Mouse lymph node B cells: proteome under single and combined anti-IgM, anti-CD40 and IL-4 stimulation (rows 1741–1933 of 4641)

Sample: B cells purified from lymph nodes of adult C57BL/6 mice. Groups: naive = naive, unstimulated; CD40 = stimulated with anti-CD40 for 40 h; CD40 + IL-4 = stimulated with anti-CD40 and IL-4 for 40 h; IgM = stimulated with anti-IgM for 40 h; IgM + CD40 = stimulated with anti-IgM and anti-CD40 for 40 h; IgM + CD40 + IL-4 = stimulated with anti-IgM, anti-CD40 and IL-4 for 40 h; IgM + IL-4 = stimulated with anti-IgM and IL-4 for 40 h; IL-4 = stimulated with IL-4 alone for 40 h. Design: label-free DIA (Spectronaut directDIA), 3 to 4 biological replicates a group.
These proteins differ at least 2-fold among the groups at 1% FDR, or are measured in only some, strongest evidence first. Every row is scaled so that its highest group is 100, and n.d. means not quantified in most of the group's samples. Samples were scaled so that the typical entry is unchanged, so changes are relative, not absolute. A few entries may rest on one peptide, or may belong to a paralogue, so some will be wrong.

Symbol	naive	CD40	CD40 + IL-4	IgM	IgM + CD40	IgM + CD40 + IL-4	IgM + IL-4	IL-4
Trmt2a	37	45	77	81	100	93	83	49
Fermt3	99	100	80	53	49	44	42	96
Arhgap9	100	83	23	39	26	20	29	45
Mob3a	100	64	37	55	58	30	23	19
Iqgap1	100	84	41	68	51	40	42	74
Rp2	67	100	78	41	30	35	34	50
Irf2bp1	52	79	58	84	100	76	74	36
Tmod3	100	64	41	47	46	38	37	61
Vat1	31	33	24	77	50	73	100	52
Rps3	35	64	74	98	100	90	78	56
Arpp19	30	55	87	74	90	100	99	67
Rpl17	32	68	75	100	96	93	84	66
Rps3a	40	62	77	94	100	96	84	60
Mrps34	33	49	49	88	100	79	60	34
Psmg4	35	29	31	89	100	73	49	17
Ndufaf1	32	66	95	76	87	100	96	74
Traf3ip3	100	68	44	40	31	32	34	57
Rpl12	37	68	66	100	100	86	70	50
Bloc1s5	26	29	70	43	36	59	78	100
Cdc26	39	18	77	100	99	80	59	67
Krit1	69	100	56	54	45	29	40	80
Itih4	36	100	5	18	5	4	2	12
Jak1	83	100	65	72	63	34	40	70
Alkbh7	16	25	82	34	47	83	100	72
Rasal3	72	61	100	45	42	59	60	93
Tmem176a	n.d.	n.d.	100	n.d.	n.d.	5	n.d.	n.d.
Yme1l1	37	54	73	94	100	95	81	53
Dusp3	100	56	24	49	45	54	50	43
Prorsd1	100	77	28	50	42	31	30	36
Dus2	n.d.	15	53	51	78	100	83	34
Rpl6	37	65	84	95	100	94	88	67
Fance	n.d.	n.d.	29	64	100	61	33	15
Eml1	99	100	29	76	75	42	27	39
Tubb2a	28	47	59	100	98	86	77	38
Pcyt2	35	70	100	66	75	97	97	98
Ppp1r21	66	50	90	17	16	29	88	100
Cd180	100	72	34	76	55	39	53	58
Rbbp9	100	77	24	30	26	17	22	52
Snapc3	n.d.	13	89	17	38	61	100	71
Gars1	36	55	71	85	98	100	80	52
Gvin1	57	49	71	18	56	53	42	100
P01804	100	78	49	15	8	12	19	71
Arl3	34	67	40	98	100	92	67	35
Slc44a2	83	100	37	62	39	35	39	85
Dip2b	37	71	74	55	54	84	84	100
Niban1	n.d.	27	68	62	100	33	38	16
Mtmr3	90	72	67	43	33	41	52	100
Ube2i	100	80	40	51	47	44	36	53
Gins3	n.d.	22	74	97	98	98	100	25
Eif2b5	38	62	68	91	100	91	75	55
Cox16	26	63	100	66	72	84	94	88
Emp3	n.d.	100	n.d.	n.d.	26	n.d.	n.d.	6
Dek	100	73	43	61	50	39	41	57
Mrps25	50	100	38	22	20	19	20	51
Ehd3	63	98	35	100	85	55	52	41
Isg20l2	100	62	39	42	44	37	32	45
H3-5	100	48	20	20	26	12	13	36
Ranbp1	34	59	66	95	100	90	77	53
Rbmxl1	91	100	26	71	67	31	16	15
Myh4	100	21	18	13	10	12	16	21
Coa3	18	33	68	95	100	79	74	46
Gbp6	60	62	100	20	44	39	45	98
Traf4	16	15	65	33	46	70	100	76
Slc23a2	n.d.	15	90	36	35	100	91	99
Pfdn4	40	33	56	100	99	77	55	48
Tmx4	100	80	37	28	21	22	28	74
Dpp7	100	91	45	38	22	33	49	97
Hmgb3	100	47	19	25	20	18	15	32
Tpm1	30	100	43	93	75	58	48	54
Vcan	n.d.	100	14	78	n.d.	40	16	14
Spryd3	77	12	54	16	23	29	55	100
Tmem39b	22	60	94	84	97	100	96	58
Ptpn12	100	79	50	16	13	26	51	92
Stk25	n.d.	8	36	9	8	28	100	51
Q8VE95	100	79	46	28	22	21	39	72
Eif2b3	37	63	66	89	100	89	76	53
Cep95	100	33	5	15	23	10	6	64
Hivep3	n.d.	n.d.	40	10	15	69	100	9
Irgq	59	100	40	35	31	23	31	66
Ncln	35	53	93	75	83	100	90	73
Med7	37	19	100	36	48	79	94	83
Dock5	14	100	73	32	n.d.	29	50	88
Pgm2l1	100	90	71	28	25	32	35	88
Abcc4	21	64	34	100	75	41	44	40
DSCC1	n.d.	14	68	100	77	83	88	20
Riok2	30	50	63	77	100	79	74	42
H2bc18	62	58	68	14	13	19	30	100
Irak4	100	71	50	43	24	31	35	84
Fam162a	21	26	57	52	100	81	65	25
Stk26	100	88	41	57	50	43	40	60
Rbm42	60	100	35	81	80	50	33	30
Nrm	100	78	43	58	44	36	34	42
Prkar1a	100	79	47	48	36	36	34	65
Gca	16	34	32	61	100	67	69	27
Ppp1r9b	77	75	60	29	25	36	52	100
Utp14a	39	56	92	76	95	100	88	64
Mat2a	34	54	56	88	100	83	70	41
Tmem201	100	59	36	35	26	34	35	61
Ticrr	n.d.	n.d.	70	79	88	95	100	8
Eif3h	35	65	82	92	88	100	85	73
Znf318	100	74	59	63	51	32	50	83
Hadh	100	60	32	38	31	27	29	52
Pik3cd	95	77	71	36	33	32	42	100
Ubr5	36	43	87	85	92	100	93	58
Pop1	40	50	69	84	100	88	80	46
P01750	88	89	87	42	40	31	38	100
Eif3a	44	64	81	92	100	97	92	64
Znf574	100	48	91	19	19	38	78	85
Fdft1	n.d.	25	60	51	70	100	84	49
Rrp12	39	62	96	88	100	96	94	60
Pno1	39	59	89	78	100	94	73	46
Fhl3	35	62	82	69	49	81	100	96
Ptp4a2	100	74	51	61	43	32	47	80
Rabep2	91	100	53	58	46	37	39	84
Acox1	10	20	100	35	28	44	65	81
Elof1	100	51	31	34	33	29	32	39
Snx9	78	100	40	69	60	47	46	64
Nudcd2	29	46	68	79	99	99	100	36
Zfp91	23	39	87	25	21	41	65	100
Nars1	31	59	69	79	92	100	81	53
Prmt1	35	59	64	84	100	83	64	46
Ddx55	100	52	34	38	46	40	34	38
Rps4x	38	69	72	98	100	89	76	58
Rbbp7	38	58	85	90	97	100	98	59
Mob1b	100	81	42	62	60	48	41	57
Lmbrd1	100	41	69	15	n.d.	22	25	87
Lck	28	37	44	61	47	66	100	82
Tcea1	100	71	42	53	49	45	44	57
Unc119	100	66	35	32	30	26	30	45
Nuak2	n.d.	63	46	n.d.	13	n.d.	n.d.	100
Mrpl13	39	55	94	93	100	99	96	72
Cct8	40	54	71	91	100	97	85	55
Proser1	100	35	20	37	38	27	23	20
Znf511	15	34	100	11	55	82	93	76
Abl1	100	9	22	5	11	16	19	17
Rpl3	41	61	97	93	97	100	98	77
Mien1	20	100	44	86	90	66	58	42
Dcaf13	40	50	92	74	100	97	84	56
Jup	100	47	50	7	9	17	6	36
C1qbp	33	76	55	87	100	70	48	46
Strn	100	76	40	45	41	38	40	59
Ogg1	100	83	33	26	19	29	33	61
Hacd3	100	86	41	60	54	45	35	51
Actr3	100	96	51	66	60	46	41	77
Mcm8	n.d.	23	72	75	82	88	100	28
Pds5b	100	49	42	41	38	34	34	46
Cdca7l	n.d.	27	100	72	82	69	85	36
Mapk14	100	57	42	41	35	46	48	49
P01660	58	88	76	42	31	22	31	100
Mgme1	n.d.	31	70	81	84	99	100	20
Tab2	90	49	100	17	50	33	43	82
Ncl	39	64	63	90	100	91	67	45
Mrpl40	32	52	56	92	100	83	67	44
Arpc5l	100	82	43	42	41	30	30	71
Spp2	100	62	n.d.	20	n.d.	n.d.	n.d.	17
Slc29a1	n.d.	31	82	94	100	58	64	36
Birc6	33	44	73	93	95	100	98	55
Apbb1ip	100	85	42	70	62	43	40	50
Arhgap17	100	93	50	61	45	38	45	88
Gpt2	n.d.	n.d.	25	35	19	80	100	20
Elmo1	100	89	54	54	54	42	41	65
Swi5	n.d.	30	54	77	100	81	62	34
Selenow	23	91	44	38	17	15	14	100
Gsdmd	98	100	69	40	43	55	51	87
Csnk1d	36	47	80	59	67	84	100	82
Hpgds	n.d.	n.d.	63	14	n.d.	31	67	100
Def6	100	74	47	38	39	35	36	61
Tuba1b	36	53	69	100	100	90	80	43
Mef2d	52	60	57	31	35	47	59	100
Eif3i	35	66	87	97	100	96	85	73
Psmb6	33	58	62	97	76	100	93	74
Tubgcp6	58	100	22	13	15	17	18	32
Pdss1	n.d.	n.d.	22	5	100	48	29	n.d.
F8a1	51	35	74	29	23	32	66	100
Rpl39	44	28	88	64	61	80	100	73
Phykpl	76	100	13	23	28	21	12	40
Nudt15	82	100	30	21	27	17	28	91
Fkbp8	38	66	100	93	86	91	86	76
Ighv1-18	66	100	66	47	35	28	25	66
Ska1	n.d.	n.d.	80	59	60	100	80	15
Spout1	36	42	100	60	72	81	82	62
Upf3a	61	46	37	22	7	21	42	100
Gigyf2	18	57	42	84	100	80	61	34
Ptpn6	100	84	39	59	49	45	46	68
Tp53rkb	100	76	35	48	47	32	23	41
Ifrd1	100	49	32	19	43	63	30	24
Eif2s3y	38	56	87	84	90	100	96	77
Evi2a	33	53	21	100	48	18	32	42
Snapc2	n.d.	n.d.	41	n.d.	43	38	100	5
Grk4	50	100	11	n.d.	n.d.	n.d.	4	41
Pmf1	n.d.	n.d.	96	81	92	94	100	44
Crlf3	100	86	42	47	40	41	37	69
Mrpl45	29	54	86	81	85	90	100	72